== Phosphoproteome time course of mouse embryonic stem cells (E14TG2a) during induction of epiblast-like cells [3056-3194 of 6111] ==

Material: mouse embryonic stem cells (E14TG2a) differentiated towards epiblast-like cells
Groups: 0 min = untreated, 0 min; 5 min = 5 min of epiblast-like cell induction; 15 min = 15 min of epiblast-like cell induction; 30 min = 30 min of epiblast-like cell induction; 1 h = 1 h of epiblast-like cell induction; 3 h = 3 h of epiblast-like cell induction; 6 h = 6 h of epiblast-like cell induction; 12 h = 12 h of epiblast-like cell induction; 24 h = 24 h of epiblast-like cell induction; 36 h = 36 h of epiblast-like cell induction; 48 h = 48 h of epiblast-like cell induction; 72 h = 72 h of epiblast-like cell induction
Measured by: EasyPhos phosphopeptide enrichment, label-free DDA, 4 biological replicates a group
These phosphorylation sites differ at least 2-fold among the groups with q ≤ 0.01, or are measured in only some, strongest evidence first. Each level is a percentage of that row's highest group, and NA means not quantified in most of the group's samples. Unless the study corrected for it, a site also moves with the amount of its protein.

symbol,site,accession,description,0 min,5 min,15 min,30 min,1 h,3 h,6 h,12 h,24 h,36 h,48 h,72 h
Svil,T811,Q8K4L3,Supervillin,79,100,66,95,86,80,71,62,75,44,47,31
Pkp4,S235,Q68FH0,Plakophilin-4,80,59,16,12,34,20,25,80,100,14,35,28
Nudc,T99,O35685,Nuclear migration protein nudC,NA,100,90,68,61,46,40,25,46,57,53,54
Itprid2,S643,Q922B9,Protein ITPRID2,74,55,88,100,83,26,36,28,25,NA,NA,32
Brd4,S1153,Q9ESU6,Bromodomain-containing protein 4,84,89,100,40,55,38,34,36,27,34,33,28
Pcyt1b,S319,Q811Q9,Choline-phosphate cytidylyltransferase B,29,52,61,84,86,74,72,81,100,77,60,23
Cpeb3,S197,Q7TN99,Cytoplasmic polyadenylation element-binding protein 3,98,100,81,60,81,64,74,42,62,21,NA,NA
Camk2g,T382,Q923T9,Calcium/calmodulin-dependent protein kinase type II subunit gamma,19,37,40,40,25,23,NA,18,16,61,68,100
Wnk1,S2367,P83741,Serine/threonine-protein kinase WNK1,98,100,59,56,28,32,31,41,31,36,40,30
Phldb1,S557,Q6PDH0,Pleckstrin homology-like domain family B member 1,24,NA,NA,NA,NA,NA,43,100,63,NA,32,47
Dennd4c,S1043,A6H8H2,DENN domain-containing protein 4C,NA,74,80,100,68,40,21,23,23,NA,43,46
Cep170b,T541,Q80U49,Centrosomal protein of 170 kDa protein B,51,20,20,18,15,16,41,19,33,24,46,100
H3-3a,S32,P84244,Histone H3.3,37,41,42,NA,19,47,71,35,64,100,57,92
Mki67,S767,E9PVX6,Proliferation marker protein Ki-67,38,41,23,24,29,23,66,68,88,100,96,95
Znf281,S782,Q99LI5,Zinc finger protein 281,26,29,18,NA,NA,NA,NA,20,25,29,100,62
Asxl2,S1121,Q8BZ32,Putative Polycomb group protein ASXL2,82,66,100,77,76,61,47,34,35,26,28,63
R3hdm1,S305,E9Q9Q2,R3H domain containing 1,NA,73,66,94,100,37,NA,NA,NA,NA,27,NA
Rere,S675,Q80TZ9,Arginine-glutamic acid dipeptide repeats protein,11,14,21,17,40,35,21,25,26,11,86,100
Acaca,S79,Q5SWU9,Acetyl-CoA carboxylase 1,77,71,60,33,17,33,14,35,27,16,100,79
Plekho2,S403,Q8K124,Pleckstrin homology domain-containing family O member 2,100,33,NA,NA,23,43,58,53,81,57,34,NA
Hjurp,S602,Q6PG16,Holliday junction recognition protein,24,17,23,16,36,54,35,67,65,84,91,100
Ubr4,S2715,A2AN08,E3 ubiquitin-protein ligase UBR4,18,98,70,72,50,53,57,67,23,100,87,95
Sema4b,S780,Q62179,Semaphorin-4B,100,86,80,66,57,NA,64,46,44,26,NA,NA
Gtf3c1,S1890,Q8K284,General transcription factor 3C polypeptide 1,100,73,60,62,51,66,64,48,43,35,57,61
Myc,S97,P01108,Myc proto-oncogene protein,NA,21,26,39,35,68,65,75,70,100,54,42
Mtmr14,T620 and/or S622,Q8VEL2,"Phosphatidylinositol-3,5-bisphosphate 3-phosphatase MTMR14",43,72,89,100,79,29,46,22,37,93,42,49
Kmt2d,S1811,Q6PDK2,Histone-lysine N-methyltransferase 2D,100,49,75,67,70,69,63,62,44,35,35,38
Sh3bp2,S414,Q06649,SH3 domain-binding protein 2,32,90,66,100,87,55,38,28,NA,97,91,NA
Sipa1l2,S384,Q80TE4,Signal-induced proliferation-associated 1-like protein 2,75,21,51,15,59,59,94,100,66,49,48,40
Bcas3,S480,Q8CCN5,BCAS3 microtubule associated cell migration factor,48,23,26,44,59,69,93,100,76,55,38,19
Fancm,S1368,Q8BGE5,Fanconi anemia group M protein homolog,96,88,72,61,39,78,100,63,37,25,28,39
Shroom2,S236,A2ALU4,Protein Shroom2,71,50,36,43,29,43,51,75,75,78,94,100
Sptbn1,T2186,Q62261,"Spectrin beta chain, non-erythrocytic 1",NA,100,NA,NA,NA,35,NA,NA,NA,NA,NA,13
Clcc1,S429 and/or S433,Q99LI2,Chloride channel CLIC-like protein 1,25,100,77,89,96,72,32,13,17,49,27,36
Ctnnd1,S269,P30999,Catenin delta-1,38,38,24,31,25,26,45,74,79,100,66,70
Ehmt2,S466,Q9Z148,Histone-lysine N-methyltransferase EHMT2,31,35,35,36,34,40,27,31,34,40,77,100
Rpl7,T17,P14148,Large ribosomal subunit protein uL30,46,48,39,NA,37,43,52,32,49,80,100,64
Map3k3,S337,Q61084,Mitogen-activated protein kinase kinase kinase 3,53,84,44,93,100,62,31,15,19,19,27,28
Rif1,S1528,Q6PR54,Telomere-associated protein RIF1,79,100,72,60,31,27,29,23,30,72,44,25
Ank2,S1426,S4R291,Ankyrin-2,NA,NA,NA,28,18,NA,NA,39,42,40,62,100
Lad1,S38,P57016,Ladinin-1,18,25,34,27,26,11,16,NA,NA,42,83,100
Znf518a,S665,B2RRF6,Zinc finger protein 518A,60,64,50,35,40,40,74,57,72,100,82,94
Tp53bp1,S483,P70399,TP53-binding protein 1,NA,NA,26,21,20,NA,NA,NA,49,100,100,82
Shroom3,S675,Q9QXN0,Protein Shroom3,23,68,100,59,73,40,14,17,23,21,NA,28
Nacc1,T178,Q7TSZ8,Nucleus accumbens-associated protein 1,22,27,21,NA,20,25,31,22,42,100,73,30
Akap12,S234,Q9WTQ5,A-kinase anchor protein 12,65,35,23,48,53,59,69,100,85,59,67,73
Akap11,S910,E9Q777,A kinase anchor protein 11,46,38,NA,NA,NA,55,74,100,84,78,40,29
Rrp1b,S405,Q91YK2,Ribosomal RNA processing protein 1 homolog B,24,44,37,50,28,37,43,44,33,56,74,100
Fam53a,S119,E9PV82,Protein FAM53A,100,92,64,72,59,49,43,36,34,36,50,54
Synrg,S576,Q5SV85,Synergin gamma,NA,68,75,68,100,87,NA,21,NA,NA,NA,NA
Dennd1b,S561,Q3U1T9,DENN domain-containing protein 1B,27,29,28,22,22,56,90,100,63,24,22,64
Slc3a2,S2,P10852,Amino acid transporter heavy chain SLC3A2,NA,NA,NA,NA,NA,NA,NA,NA,NA,16,100,79
Dennd2b,S87,Q924W7,DENN domain-containing protein 2B,19,23,21,25,55,100,99,65,53,65,39,29
Nolc1,S554,E9Q5C9,Nucleolar and coiled-body phosphoprotein 1,28,25,34,15,20,20,30,37,64,100,63,55
Hdac5,S488,Q9Z2V6,Histone deacetylase 5,100,77,54,50,35,28,NA,NA,NA,35,39,43
Add1,T358,Q9QYC0,Alpha-adducin,36,83,93,72,100,90,91,48,47,29,45,39
Znf687,S433,Q9D2D7,Zinc finger protein 687,38,NA,29,NA,NA,NA,25,19,16,18,41,100
Brca1,S686,P48754,Breast cancer type 1 susceptibility protein homolog,62,97,92,100,97,62,49,57,53,83,34,23
Nfx1,S49,B1AY10,Transcriptional repressor NF-X1,59,40,40,34,45,54,47,70,71,99,100,53
Atf7,S97,Q8R0S1,Cyclic AMP-dependent transcription factor ATF-7,51,100,71,86,34,32,39,26,26,26,24,45
Helb,S942,Q6NVF4,DNA helicase B,25,57,51,55,61,68,82,100,80,62,73,56
Ube4b,S84,Q9ES00,Ubiquitin conjugation factor E4 B,18,34,20,24,29,51,70,91,100,97,91,71
Prrc2c,S1051,Q3TLH4,Protein PRRC2C,28,46,56,61,89,100,70,NA,NA,NA,52,53
Dtd1,S196,Q9DD18,D-aminoacyl-tRNA deacylase 1,46,43,57,58,65,64,29,28,26,43,76,100
Dlg5,S880,E9Q9R9,Disks large homolog 5,NA,42,86,100,23,46,NA,NA,NA,11,NA,NA
Foxp4,S546,Q9DBY0,Forkhead box protein P4,55,58,70,100,77,51,NA,NA,42,41,36,41
Tmpo,T159,Q61033,"Lamina-associated polypeptide 2, isoforms alpha/zeta",90,56,35,40,32,77,66,43,41,27,31,100
Zeb1,S678,Q64318,Zinc finger E-box-binding homeobox 1,94,94,77,70,65,84,85,100,72,25,NA,NA
Ptpn13,S883,Q64512,Tyrosine-protein phosphatase non-receptor type 13,NA,NA,NA,NA,NA,NA,NA,NA,NA,15,61,100
Med1,S1465,Q925J9,Mediator of RNA polymerase II transcription subunit 1,34,61,15,36,73,100,80,65,26,13,69,64
Hdgfl2,S199,Q3UMU9,Hepatoma-derived growth factor-related protein 2,37,54,51,86,100,97,45,31,25,11,64,56
Utp14b,S403 and/or S405,Q6EJB6,U3 small nucleolar RNA-associated protein 14 homolog B,35,48,49,45,43,55,76,81,68,73,84,100
Wwc1,S523,Q5SXA9,Protein KIBRA,NA,80,100,85,67,NA,NA,NA,NA,37,31,53
Dazl,S294,Q64368,Deleted in azoospermia-like,31,100,82,37,29,NA,NA,NA,11,NA,NA,NA
Myadm,T18,O35682,Myeloid-associated differentiation marker,NA,100,79,88,41,21,NA,NA,28,49,27,23
Chd8,S2072,Q09XV5,Chromodomain-helicase-DNA-binding protein 8,38,42,37,61,66,54,81,100,81,81,65,62
Borcs6,S43,Q9D6W8,BLOC-1-related complex subunit 6,NA,84,83,100,77,NA,NA,NA,NA,30,NA,23
Nos1,S857,Q9Z0J4,Nitric oxide synthase 1,NA,78,73,100,77,54,43,22,NA,NA,NA,NA
Rhox9,S109,A4FTZ4,Reproductive homeobox 9,58,31,49,65,39,55,52,100,48,33,31,13
Tet2,S374,Q4JK59,Methylcytosine dioxygenase TET2,60,NA,100,NA,NA,17,46,NA,24,12,NA,NA
Lmtk2,S781,Q3TYD6,Serine/threonine-protein kinase LMTK2,18,37,72,48,100,71,28,15,16,19,19,22
Pds5b,S1162,Q4VA53,Sister chromatid cohesion protein PDS5 homolog B,30,41,35,31,38,43,44,54,41,31,61,100
Ulk1,S757,O70405,Serine/threonine-protein kinase ULK1,37,67,85,74,71,94,100,75,79,61,28,27
Timm8a1,S96,Q9WVA2,Mitochondrial import inner membrane translocase subunit Tim8 A,NA,18,NA,27,17,NA,NA,14,NA,NA,100,51
Trim24,S668,Q64127,Transcription intermediary factor 1-alpha,51,78,100,68,29,28,36,49,22,27,24,41
Fat1,S4478,F2Z4A3,FAT atypical cadherin 1,26,18,NA,NA,NA,26,71,100,76,NA,63,NA
Niban1,S614,Q3UW53,Protein Niban 1,41,30,48,52,82,100,75,79,31,NA,NA,NA
Crtc3,S329,Q91X84,CREB-regulated transcription coactivator 3,75,66,55,90,86,92,97,69,40,34,60,100
Caskin2,S874 and/or S875,Q8VHK1,Caskin-2,NA,NA,NA,100,70,26,NA,NA,NA,20,NA,NA
Uri1,T438,Q3TLD5,Unconventional prefoldin RPB5 interactor,NA,100,90,47,24,52,32,NA,NA,11,NA,NA
Epb41l3,S804,Q9WV92,Band 4.1-like protein 3,79,72,84,100,99,76,63,54,56,33,32,72
Trpm7,S1496,Q923J1,Transient receptor potential cation channel subfamily M member 7,62,65,89,NA,NA,29,99,12,44,80,100,NA
Utp14b,S402,Q6EJB6,U3 small nucleolar RNA-associated protein 14 homolog B,35,49,48,46,43,55,77,81,69,74,83,100
Picalm,S307,Q7M6Y3,Phosphatidylinositol-binding clathrin assembly protein,NA,100,87,35,17,16,NA,NA,NA,NA,NA,NA
Kiaa1328,S64 and/or S67,Q6NZK5,Protein hinderin,100,64,60,72,66,74,73,75,60,34,29,47
Frmd6,S542,Q8C0V9,FERM domain-containing protein 6,NA,32,42,NA,59,88,83,100,37,15,NA,24
Arfgef2,S1022,A2A5R2,Brefeldin A-inhibited guanine nucleotide-exchange protein 2,55,35,37,40,60,60,42,53,66,100,96,65
Nhsl3,S883,A2A7S8,NHS-like protein 3,58,100,98,84,97,75,51,41,34,39,18,21
Gab1,T689,Q9QYY0,GRB2-associated-binding protein 1,NA,28,17,NA,28,34,52,58,91,100,35,NA
Arhgap39,S247,P59281,Rho GTPase-activating protein 39,61,82,100,NA,42,32,NA,NA,NA,33,25,17
Pcm1,S974,Q9R0L6,Pericentriolar material 1 protein,23,56,44,38,25,30,51,49,70,100,83,75
Tcof1,T860,O08784,Treacle protein,44,35,44,36,36,45,51,57,58,50,55,100
Rrp12,T88,Q6P5B0,RRP12-like protein,63,60,51,54,46,39,33,34,24,32,42,100
Bcl9l,S956,Q67FY2,B-cell CLL/lymphoma 9-like protein,12,100,98,74,78,24,NA,NA,NA,NA,NA,20
Kdm2a,S422 and/or S425,P59997,Lysine-specific demethylase 2A,58,98,89,93,100,NA,NA,32,NA,NA,33,NA
Sash1,S1014,P59808,SAM and SH3 domain-containing protein 1,55,87,57,100,58,25,40,NA,15,49,25,35
Pnpla6,S1319,Q3TRM4,Patatin-like phospholipase domain-containing protein 6,NA,30,23,38,35,NA,NA,38,56,54,74,100
Fmn2,S489,Q9JL04,Formin-2,74,100,70,83,74,49,60,99,83,37,NA,38
Nup214,S1365,Q80U93,Nuclear pore complex protein Nup214,40,31,23,27,34,37,49,64,54,44,100,72
Mast3,T843 and/or T846,Q3U214,Microtubule-associated serine/threonine-protein kinase 3,21,100,100,54,33,NA,NA,NA,NA,NA,NA,NA
Ddx21,S538,Q9JIK5,Nucleolar RNA helicase 2,NA,NA,17,NA,NA,NA,NA,NA,25,30,NA,100
Map3k3,S340,Q61084,Mitogen-activated protein kinase kinase kinase 3,60,98,91,86,100,71,35,17,21,38,31,32
Dnmt3b,T48,O88509,DNA (cytosine-5)-methyltransferase 3B,NA,NA,NA,NA,NA,NA,NA,6,NA,100,16,12
Slain1,S401,Q68FF7,SLAIN motif-containing protein 1,93,NA,NA,NA,NA,NA,NA,NA,28,46,92,100
Blm,S341,O88700,RecQ-like DNA helicase BLM,52,33,40,40,17,42,41,65,74,100,54,72
Itpr3,S1832,P70227,"Inositol 1,4,5-trisphosphate-gated calcium channel ITPR3",NA,60,100,53,34,34,NA,19,NA,NA,NA,NA
Eif4g1,S1211,Q6NZJ6,Eukaryotic translation initiation factor 4 gamma 1,78,100,96,89,81,45,43,37,39,23,40,100
Pola1,S215,P33609,DNA polymerase alpha catalytic subunit,70,100,90,95,74,50,52,41,47,39,42,44
Ticrr,T1814,Q8BQ33,Treslin,NA,77,100,34,NA,NA,NA,NA,NA,NA,NA,NA
Atp2b1,T1165,G5E829,Plasma membrane calcium-transporting ATPase 1,35,23,25,42,54,84,96,100,84,60,67,80
Uhrf1,S656,Q8VDF2,E3 ubiquitin-protein ligase UHRF1,31,28,37,27,33,42,31,40,46,100,76,61
Ticrr,S1002,Q8BQ33,Treslin,55,35,69,100,83,85,73,NA,32,17,NA,18
Usp24,S2074,B1AY13,Ubiquitin carboxyl-terminal hydrolase 24,100,15,NA,25,NA,96,50,49,51,NA,52,60
Mcm6,S802,P97311,DNA replication licensing factor MCM6,21,17,27,18,17,13,13,NA,NA,13,100,45
Tjp2,S111,Q9Z0U1,Tight junction protein 2,25,16,15,32,23,30,29,33,27,26,49,100
Ppfibp2,S362,O35711,Liprin-beta-2,63,69,77,81,60,59,NA,68,100,63,62,21
Spp1,S288,P10923,Osteopontin,100,40,35,61,93,49,54,87,84,29,23,NA
Serbp1,S199,Q9CY58,SERPINE1 mRNA-binding protein 1,NA,NA,NA,12,NA,NA,NA,98,64,100,9,NA
Kdm1b,S253,Q8CIG3,Lysine-specific histone demethylase 1B,100,95,89,98,74,78,79,78,66,NA,20,NA
Ptpn13,S880,Q64512,Tyrosine-protein phosphatase non-receptor type 13,NA,NA,NA,NA,NA,NA,NA,NA,NA,22,67,100
Foxo1,T320,Q9R1E0,Forkhead box protein O1,NA,14,NA,NA,NA,NA,80,99,NA,95,100,53
Pkp4,S405 and/or T411,Q68FH0,Plakophilin-4,23,100,40,20,NA,NA,16,NA,NA,NA,NA,22
Nsd1,S875,O88491,Histone-lysine N-methyltransferase,83,78,81,60,50,50,31,51,79,100,89,59
Cic,S454 and/or S457,Q924A2,Protein capicua homolog,30,75,72,100,49,52,35,22,NA,NA,NA,NA
Sh3bp1,S632,P55194,SH3 domain-binding protein 1,37,87,100,73,92,30,NA,NA,NA,NA,NA,NA
Fam193a,S579,M0QWZ1,Protein FAM193A,27,100,86,75,79,17,28,33,23,20,22,17
Rnf213,S2234,E9Q555,E3 ubiquitin-protein ligase RNF213,100,96,79,79,70,73,72,62,38,26,38,NA
Fmnl2,S171,A2APV2,Formin-like protein 2,87,100,64,64,81,76,52,53,44,35,49,87
Nrbp1,T431,Q99J45,Nuclear receptor-binding protein,37,62,64,84,100,84,62,44,41,41,49,57